== Positive-mode polar metabolites and acylcarnitines in zebrafish embryos exposed to rotenone, Fasnall or FASN inhibitors ==

Whole zebrafish embryos at 48 h post-fertilization spent 6 h in water containing the vehicle (DMSO), the Complex I inhibitor rotenone at 1 or 5 nM, Fasnall at 20 or 40 µM, or the fatty acid synthase inhibitors GSK2194069 or TVB-2640 at 40 µM. Fasnall was originally described as a fatty acid synthase inhibitor, but the study argues that it blocks respiratory Complex I. Pooled embryos were extracted whole, yolk included.

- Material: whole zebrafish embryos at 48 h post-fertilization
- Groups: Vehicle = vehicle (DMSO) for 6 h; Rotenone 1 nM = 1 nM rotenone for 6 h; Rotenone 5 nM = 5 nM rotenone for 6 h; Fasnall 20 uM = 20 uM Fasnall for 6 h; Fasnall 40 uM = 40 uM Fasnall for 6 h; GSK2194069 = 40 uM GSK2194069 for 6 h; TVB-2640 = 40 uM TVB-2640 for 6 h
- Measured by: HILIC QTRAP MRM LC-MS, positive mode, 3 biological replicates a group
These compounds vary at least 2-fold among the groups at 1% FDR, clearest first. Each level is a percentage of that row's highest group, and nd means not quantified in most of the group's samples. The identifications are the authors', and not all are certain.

metabolite	Vehicle	Rotenone 1 nM	Rotenone 5 nM	Fasnall 20 uM	Fasnall 40 uM	GSK2194069	TVB-2640
Sarcosine	22	33	100	25	28	17	27
Butyrylcarnitine	81	68	22	58	53	69	100
Thymidine	16	26	100	29	22	20	27
CAR 2:0	41	71	75	85	100	33	61
Carnitine	78	84	28	62	55	71	100
Inosine	88	76	30	78	90	61	100
Acetylcarnitine	42	84	89	81	100	36	58
CAR 16:0	67	69	33	85	100	54	80
Cytidine	31	52	100	51	52	23	41
Threonine	49	66	100	57	61	45	63
CAR 18:0	78	75	41	100	96	61	93
Proline	45	76	100	55	69	52	59

Acetylcarnitine rises with both rotenone doses and both Fasnall doses but not with GSK2194069. The higher rotenone dose also raises sarcosine, thymidine, cytidine, threonine and proline, and lowers free carnitine, butyrylcarnitine and inosine.